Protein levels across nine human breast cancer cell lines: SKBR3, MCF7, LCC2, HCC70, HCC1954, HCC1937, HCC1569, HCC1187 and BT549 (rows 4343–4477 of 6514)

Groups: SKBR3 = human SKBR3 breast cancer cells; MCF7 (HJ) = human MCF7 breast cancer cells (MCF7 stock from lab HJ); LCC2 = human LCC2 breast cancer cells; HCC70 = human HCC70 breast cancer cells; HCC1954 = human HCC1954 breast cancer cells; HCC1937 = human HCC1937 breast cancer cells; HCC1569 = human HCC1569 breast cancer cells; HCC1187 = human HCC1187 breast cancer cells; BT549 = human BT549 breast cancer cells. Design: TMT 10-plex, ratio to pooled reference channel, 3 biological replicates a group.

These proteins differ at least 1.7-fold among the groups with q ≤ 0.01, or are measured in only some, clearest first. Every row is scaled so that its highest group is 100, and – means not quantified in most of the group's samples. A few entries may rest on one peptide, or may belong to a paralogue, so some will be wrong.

| gene | protein | SKBR3 | MCF7 (HJ) | LCC2 | HCC70 | HCC1954 | HCC1937 | HCC1569 | HCC1187 | BT549 |
| --- | --- | --- | --- | --- | --- | --- | --- | --- | --- | --- |
| EXOC6 | Exocyst complex component 6 | 80 | 100 | 88 | 75 | 77 | 66 | 46 | 79 | 67 |
| ZNF280D | Zinc finger protein 280D | 55 | 57 | 100 | 74 | 71 | 51 | 95 | 100 | 60 |
| PDXK | Pyridoxal kinase | 92 | 93 | 52 | 75 | 72 | 74 | 100 | 98 | 87 |
| DHTKD1 | 2-oxoadipate dehydrogenase complex component E1 | 71 | 75 | 80 | 100 | 53 | 61 | 63 | 81 | 56 |
| FIG4 | Polyphosphoinositide phosphatase | 51 | 66 | 61 | 100 | 64 | 71 | 47 | 58 | 59 |
| SACM1L | Phosphatidylinositol-3-phosphatase SAC1 | 90 | 53 | 65 | 62 | 77 | 75 | 81 | 71 | 100 |
| PCBP1 | Poly(rC)-binding protein 1 | 88 | 95 | 100 | 77 | 81 | 72 | 75 | 53 | 62 |
| PPP5C | Serine/threonine-protein phosphatase 5 | 100 | 68 | 72 | 71 | 71 | 57 | 52 | 67 | 67 |
| SAGE1 | sarcoma antigen 1 | 32 | 33 | 100 | 31 | 33 | 30 | 30 | 30 | 31 |
| PWWP2A | PWWP domain-containing protein 2A | 67 | 95 | 100 | 69 | 79 | 100 | 54 | 68 | 62 |
| AKAP13 | A-kinase anchor protein 13 | 66 | 76 | 68 | 100 | 95 | 54 | 64 | 62 | 87 |
| INF2 | Inverted formin-2 | 100 | 87 | 66 | 94 | 90 | 100 | 60 | 84 | 55 |
| SLC1A5 | Neutral amino acid transporter B(0) | 93 | 63 | 80 | 78 | 69 | 53 | 100 | 69 | 84 |
| HEXIM1 | Protein HEXIM1 | 98 | 74 | 99 | 67 | 82 | 100 | 53 | 57 | 75 |
| NAA15 | N-alpha-acetyltransferase 15, NatA auxiliary subunit | 68 | 61 | 65 | 52 | 74 | 100 | 59 | 69 | 79 |
| DNAJC19 | Mitochondrial import inner membrane translocase subunit TIM14 | 100 | 64 | 75 | 72 | 69 | 80 | 77 | 60 | 52 |
| ERICH1 | Glutamate-rich protein 1 | 41 | 48 | 40 | 38 | 47 | 42 | 47 | 69 | 100 |
| RREB1 | Ras-responsive element-binding protein 1 | 79 | 81 | 72 | 100 | 74 | 75 | 97 | 95 | 53 |
| SNCB | Beta-synuclein | 23 | 32 | 100 | 28 | 34 | 23 | 58 | 26 | 33 |
| NDUFV2 | NADH dehydrogenase [ubiquinone] flavoprotein 2, mitochondrial | 100 | 65 | 84 | 53 | 57 | 58 | 60 | 62 | 60 |
| ATG12 | Ubiquitin-like protein ATG12 | 88 | 100 | 92 | 71 | 84 | 51 | 75 | 40 | 74 |
| TM2D3 | TM2 domain-containing protein 3 | 67 | 68 | 74 | 53 | 50 | 40 | 100 | 58 | 45 |
| MBD4 | Methyl-CpG-binding domain protein 4 | 50 | 100 | 72 | 79 | 64 | 67 | 75 | 66 | 72 |
| DOCK7 | Dedicator of cytokinesis protein 7 | 76 | 55 | 59 | 63 | 67 | 54 | 64 | 100 | 93 |
| REV3L | DNA polymerase zeta catalytic subunit | 47 | 100 | 79 | 60 | 67 | 63 | 66 | 48 | 76 |
| DNAAF5 | Dynein axonemal assembly factor 5 | 72 | 100 | 68 | 68 | 64 | 69 | 51 | 58 | 68 |
| ACOT4 | Peroxisomal succinyl-coenzyme A thioesterase | 80 | 30 | 38 | 41 | 29 | 100 | 45 | 68 | 43 |
| CYP2J2 | Cytochrome P450 2J2 | 60 | 50 | 100 | 52 | 47 | 46 | 36 | 54 | 43 |
| MAN2B1 | Lysosomal alpha-mannosidase | 46 | 63 | 63 | 67 | 66 | 81 | 88 | 100 | 44 |
| SLC66A2 | Solute carrier family 66 member 2 | 39 | 39 | 42 | 80 | 41 | 44 | 55 | 100 | 60 |
| BICD2 | Protein bicaudal D homolog 2 | 55 | 64 | 58 | 65 | 89 | 100 | 69 | 64 | 95 |
| CYB5B | Cytochrome b5 type B | 54 | 88 | 65 | 100 | 91 | 96 | 64 | 72 | 85 |
| MAPK1 | Mitogen-activated protein kinase 1 | 76 | 53 | 66 | 83 | 100 | 73 | 77 | 72 | 57 |
| AGO3 | Protein argonaute-3 | 52 | 53 | 46 | 89 | 64 | 67 | 76 | 100 | 70 |
| EAPP | E2F-associated phosphoprotein | 59 | 100 | 78 | 41 | 58 | 55 | 45 | 44 | 48 |
| LYSMD2 | LysM and putative peptidoglycan-binding domain-containing protein 2 | 50 | 44 | 100 | 69 | 73 | 77 | 80 | 52 | 54 |
| KRTCAP2 | Dolichyl-diphosphooligosaccharide--protein glycosyltransferase subunit KCP2 | 54 | 43 | 54 | 58 | 47 | 66 | 79 | 59 | 100 |
| GTPBP1 | GTP-binding protein 1 | 71 | 53 | 68 | 91 | 72 | 82 | 100 | 94 | 74 |
| LSG1 | Large subunit GTPase 1 homolog | 80 | 78 | 80 | 64 | 78 | 100 | 61 | 53 | 65 |
| GATD3 | Glutamine amidotransferase-like class 1 domain-containing protein 3, mitochondrial | 97 | 100 | 74 | 68 | 54 | 67 | 94 | 87 | 59 |
| FGD4 | FYVE, RhoGEF and PH domain-containing protein 4 | 92 | 77 | 67 | 100 | 62 | 66 | 40 | 96 | 39 |
| PITPNB | Phosphatidylinositol transfer protein beta isoform | 65 | 53 | 63 | 79 | 100 | 68 | 92 | 66 | 69 |
| KIDINS220 | Kinase D-interacting substrate of 220 kDa | 54 | 56 | 59 | 66 | 93 | 58 | 90 | 60 | 100 |
| PHC3 | Polyhomeotic-like protein 3 | 70 | 99 | 100 | 70 | 57 | 58 | 89 | 45 | 55 |
| CFAP36 | Cilia- and flagella-associated protein 36 | 60 | 96 | 100 | 56 | 75 | 61 | 65 | 46 | 68 |
| CNEP1R1 | Nuclear envelope phosphatase-regulatory subunit 1 | 40 | 50 | 51 | 78 | 76 | 78 | 71 | 63 | 100 |
| TMEM79 | Transmembrane protein 79 | 65 | 41 | 51 | 56 | 73 | 80 | 36 | 100 | 39 |
| UBE2S | Ubiquitin-conjugating enzyme E2 S | 54 | 56 | 63 | 57 | 100 | 92 | 70 | 75 | 96 |
| TMEM104 | Transmembrane protein 104 | 43 | 36 | 42 | 46 | 48 | 51 | 41 | 59 | 100 |
| ST3GAL5 | Lactosylceramide alpha-2,3-sialyltransferase | 38 | 100 | 83 | 32 | 33 | 64 | 46 | 41 | 40 |
| USP3 | Ubiquitin carboxyl-terminal hydrolase 3 | 66 | 77 | 100 | 67 | 83 | 62 | 54 | 60 | 51 |
| TOM1 | Target of Myb1 membrane trafficking protein | 100 | 58 | 52 | 95 | 58 | 71 | 85 | 67 | 76 |
| NADK2 | NAD kinase 2, mitochondrial | 100 | 65 | 60 | 92 | 88 | 86 | 75 | 53 | 66 |
| SSR4 | Translocon-associated protein subunit delta | 55 | 51 | 52 | 63 | 67 | 65 | 89 | 65 | 100 |
| RARS2 | Probable arginine--tRNA ligase, mitochondrial | 55 | 93 | 61 | 73 | 64 | 97 | 60 | 74 | 100 |
| ADNP | Activity-dependent neuroprotector homeobox protein | 94 | 100 | 74 | 66 | 64 | 56 | 96 | 74 | 56 |
| ASF1B | Histone chaperone ASF1B | 46 | 87 | 76 | 100 | 59 | 65 | 54 | 82 | 46 |
| MYL6B | Myosin light chain 6B | 93 | 49 | 79 | 80 | 58 | 71 | 96 | 100 | 97 |
| SLC26A6 | Solute carrier family 26 member 6 | 100 | 63 | 49 | 86 | 93 | 65 | 72 | 71 | 94 |
| SLC41A3 | Solute carrier family 41 member 3 | 44 | 73 | 49 | 100 | 61 | 75 | 81 | 75 | 59 |
| TIMM13 | Mitochondrial import inner membrane translocase subunit Tim13 | 100 | 46 | 62 | 54 | 70 | 62 | 65 | 69 | 84 |
| KIF2A | Kinesin-like protein KIF2A | 72 | 65 | 65 | 55 | 56 | 54 | 79 | 56 | 100 |
| ZNF480 | Zinc finger protein 480 | 74 | 100 | 71 | 49 | 59 | 67 | 47 | 67 | 48 |
| PDHB | Pyruvate dehydrogenase E1 component subunit beta, mitochondrial | 100 | 57 | 60 | 54 | 62 | 68 | 85 | 55 | 62 |
| WDFY2 | WD repeat and FYVE domain-containing protein 2 | 63 | 35 | 38 | 60 | 56 | 43 | 40 | 49 | 100 |
| PHLDB3 | Pleckstrin homology-like domain family B member 3 | 100 | 88 | 58 | 68 | 62 | 68 | 49 | 42 | 41 |
| GFOD2 | Glucose-fructose oxidoreductase domain-containing protein 2 | 50 | 66 | 69 | 100 | 65 | 58 | 46 | 75 | 65 |
| PHF10 | PHD finger protein 10 | 67 | 94 | 100 | 56 | 56 | 47 | 65 | 66 | 60 |
| AASDHPPT | L-aminoadipate-semialdehyde dehydrogenase-phosphopantetheinyl transferase | 80 | 50 | 56 | 52 | 65 | 69 | 93 | 100 | 83 |
| ZC3HAV1 | Zinc finger CCCH-type antiviral protein 1 | 74 | 53 | 66 | 93 | 85 | 100 | 69 | 89 | 84 |
| DDX19A | ATP-dependent RNA helicase DDX19A | 61 | 80 | 81 | 80 | 100 | 93 | 51 | 64 | 76 |
| SLC9A7 | Sodium/hydrogen exchanger 7 | 46 | 82 | 57 | 58 | 100 | 71 | 29 | 61 | 52 |
| SASS6 | Spindle assembly abnormal protein 6 homolog | 76 | 53 | 72 | 90 | 87 | 100 | 53 | 58 | 76 |
| BRCA1 | Breast cancer type 1 susceptibility protein | 61 | 95 | 99 | 100 | 87 | 55 | 96 | 68 | 82 |
| STX6 | Syntaxin-6 | 93 | 100 | 99 | 65 | 80 | 59 | 72 | 45 | 80 |
| PLCD3 | 1-phosphatidylinositol 4,5-bisphosphate phosphodiesterase delta-3 | 85 | 62 | 47 | 42 | 46 | 100 | 42 | 46 | 45 |
| WFS1 | Wolframin | 50 | 91 | 74 | 69 | 68 | 75 | 87 | 57 | 100 |
| ZMYM3 | Zinc finger MYM-type protein 3 | 55 | 80 | 63 | 75 | 59 | 57 | 89 | 100 | 65 |
| CRLF1 | Cytokine receptor-like factor 1 | 26 | 47 | 39 | 35 | 33 | 35 | 100 | 64 | 33 |
| PDPK1 | 3-phosphoinositide-dependent protein kinase 1 | 100 | 82 | 93 | 84 | 74 | 61 | 55 | 63 | 56 |
| LMTK2 | Serine/threonine-protein kinase LMTK2 | 90 | 90 | 93 | 93 | 76 | 64 | 64 | 100 | 54 |
| CMC4 | C-x(9)-C motif containing 4 | 83 | 90 | 93 | 65 | 62 | 74 | 53 | 47 | 100 |
| MKNK1 | MAP kinase-interacting serine/threonine-protein kinase 1 | 81 | 66 | 54 | 100 | 100 | 80 | 52 | 86 | 58 |
| ABRAXAS2 | BRISC complex subunit Abraxas 2 | 79 | 67 | 77 | 71 | 69 | 100 | 67 | 55 | 53 |
| CAMKK2 | Calcium/calmodulin-dependent protein kinase kinase 2 | 45 | 64 | 56 | 53 | 49 | 54 | 53 | 100 | 45 |
| ALDH18A1 | Delta-1-pyrroline-5-carboxylate synthase | 57 | 74 | 81 | 60 | 57 | 55 | 65 | 83 | 100 |
| BUB1 | Mitotic checkpoint serine/threonine-protein kinase BUB1 | 52 | 55 | 77 | 53 | 90 | 100 | 64 | 73 | 70 |
| MESD | LRP chaperone MESD | 53 | 91 | 69 | 70 | 64 | 68 | 100 | 68 | 70 |
| DNAJB1 | DnaJ homolog subfamily B member 1 | 92 | 74 | 73 | 80 | 81 | 100 | 64 | 70 | 53 |
| H2AX | Histone H2AX | 66 | 100 | 73 | 48 | 53 | 58 | 67 | 74 | 47 |
| PCGF1 | Polycomb group RING finger protein 1 | 80 | 63 | 100 | 51 | 69 | 53 | 74 | 73 | 66 |
| VDR | Vitamin D3 receptor | 97 | 35 | 80 | 69 | 61 | 65 | 50 | 100 | 57 |
| CRY2 | Cryptochrome-2 | 59 | 100 | 63 | 59 | 40 | 39 | 57 | 63 | 38 |
| LRRC14 | Leucine-rich repeat-containing protein 14 | 76 | 42 | 37 | 36 | 42 | 60 | 100 | 63 | 97 |
| CDK5RAP1 | Mitochondrial tRNA methylthiotransferase CDK5RAP1 | 59 | 47 | 67 | 53 | 56 | 100 | 84 | 58 | 70 |
| CUL4A | Cullin-4A | 100 | 54 | 63 | 65 | 61 | 73 | 58 | 88 | 69 |
| LARP4 | La-related protein 4 | 68 | 86 | 100 | 55 | 88 | 89 | 56 | 60 | 73 |
| KCNMA1 | Calcium-activated potassium channel subunit alpha-1 | 42 | 22 | 29 | 24 | 25 | 23 | 24 | 20 | 100 |
| NPC1 | NPC intracellular cholesterol transporter 1 | 84 | 64 | 55 | 79 | 58 | 55 | 57 | 78 | 100 |
| ETFB | Electron transfer flavoprotein subunit beta | 56 | 100 | 91 | 91 | 92 | 100 | 71 | 62 | 58 |
| MTO1 | 5-taurinomethyluridine-[tRNA] synthase subunit MTO1, mitochondrial | 80 | 71 | 76 | 62 | 59 | 100 | 49 | 52 | 73 |
| OFD1 | Centriole and centriolar satellite protein OFD1 | 58 | 67 | 72 | 56 | 76 | 100 | 50 | 74 | 91 |
| ZZEF1 | Zinc finger ZZ-type and EF-hand domain-containing protein 1 | 100 | 94 | 74 | 54 | 63 | 62 | 70 | 65 | 78 |
| MBTD1 | MBT domain-containing protein 1 | 50 | 100 | 75 | 66 | 48 | 44 | 59 | 80 | 50 |
| IAH1 | Isoamyl acetate-hydrolyzing esterase 1 homolog | 85 | 100 | 94 | 47 | 75 | 65 | 96 | 63 | 56 |
| CARD14 | Caspase recruitment domain-containing protein 14 | 60 | 54 | 100 | 56 | 50 | 43 | 46 | 41 | 41 |
| SNUPN | Snurportin-1 | 60 | 46 | 55 | 67 | 51 | 64 | 100 | 77 | 87 |
| AGTRAP | Type-1 angiotensin II receptor-associated protein | 55 | 55 | 50 | 100 | 70 | 75 | 80 | 60 | 86 |
| COP1 | E3 ubiquitin-protein ligase COP1 | 62 | 59 | 61 | 72 | 69 | 60 | 60 | 100 | 50 |
| PHACTR2 | Phosphatase and actin regulator 2 | 84 | 100 | 94 | 68 | 80 | 60 | 47 | 75 | 90 |
| GTF3C5 | General transcription factor 3C polypeptide 5 | 52 | 100 | 84 | 72 | 82 | 80 | 83 | 78 | 68 |
| SIPA1L3 | Signal-induced proliferation-associated 1-like protein 3 | 73 | 72 | 53 | 87 | 100 | 88 | 57 | 70 | 74 |
| ATL2 | Atlastin-2 | 57 | 72 | 71 | 97 | 95 | 71 | 79 | 100 | 55 |
| ELP3 | Elongator complex protein 3 | 62 | 100 | 84 | 52 | 56 | 62 | 63 | 69 | 88 |
| LPXN | Leupaxin | 35 | 39 | 36 | 100 | 46 | 70 | 38 | 44 | 78 |
| STK25 | Serine/threonine-protein kinase 25 | 58 | 92 | 70 | 64 | 58 | 41 | 100 | 68 | 58 |
| USP10 | Ubiquitin carboxyl-terminal hydrolase 10 | 55 | 88 | 81 | 71 | 100 | 80 | 56 | 60 | 56 |
| HYLS1 | Centriolar and ciliogenesis-associated protein HYLS1 | 51 | 46 | 50 | 50 | 56 | 76 | 72 | 100 | 75 |
| GLCE | D-glucuronyl C5-epimerase | 73 | 69 | 66 | 100 | 61 | 59 | 50 | 66 | 70 |
| DIS3L | DIS3-like exonuclease 1 | 57 | 77 | 100 | 51 | 71 | 88 | 60 | 63 | 62 |
| UBXN2A | UBX domain-containing protein 2A | 42 | 55 | 58 | 100 | 64 | 68 | 67 | 92 | 78 |
| MOV10 | Helicase MOV-10 | 60 | 77 | 78 | 82 | 62 | 100 | 54 | 56 | 70 |
| VMA21 | Vacuolar ATPase assembly integral membrane protein VMA21 | 50 | 60 | 54 | 64 | 60 | 48 | 56 | 56 | 100 |
| AK1 | Adenylate kinase isoenzyme 1 | 100 | 62 | 63 | 98 | 77 | 100 | 78 | 71 | 56 |
| CTDSP2 | Carboxy-terminal domain RNA polymerase II polypeptide A small phosphatase 2 | 49 | 62 | 45 | 51 | 50 | 43 | 44 | 45 | 100 |
| SESN3 | Sestrin-3 | 29 | 37 | 40 | 34 | 42 | 36 | 100 | 82 | 35 |
| DDX21 | Nucleolar RNA helicase 2 | 92 | 56 | 79 | 55 | 89 | 65 | 72 | 76 | 100 |
| ARL5B | ADP-ribosylation factor-like protein 5B | 50 | 51 | 54 | 67 | 59 | 43 | 43 | 100 | 64 |
| ATG2A | Autophagy-related protein 2 homolog A | 100 | 65 | 59 | 58 | 71 | 73 | 50 | 76 | 60 |
| DTYMK | Thymidylate kinase | 89 | 100 | 84 | 90 | 66 | 54 | 88 | 57 | 72 |
| VIPAS39 | Spermatogenesis-defective protein 39 homolog | 61 | 100 | 68 | 63 | 55 | 56 | 54 | 59 | 51 |
| SUCLA2 | Succinate--CoA ligase [ADP-forming] subunit beta, mitochondrial | 100 | 78 | 53 | 79 | 66 | 80 | 64 | 77 | 62 |
| SDR39U1 | Epimerase family protein SDR39U1 | 100 | 48 | 62 | 55 | 44 | 60 | 48 | 64 | 46 |
| SVIP | Small VCP/p97-interacting protein | 52 | 74 | 80 | 55 | 32 | 66 | 31 | 100 | 49 |
| HDAC9 | Histone deacetylase 9 | 25 | 22 | 30 | 52 | 39 | 64 | 100 | 32 | 40 |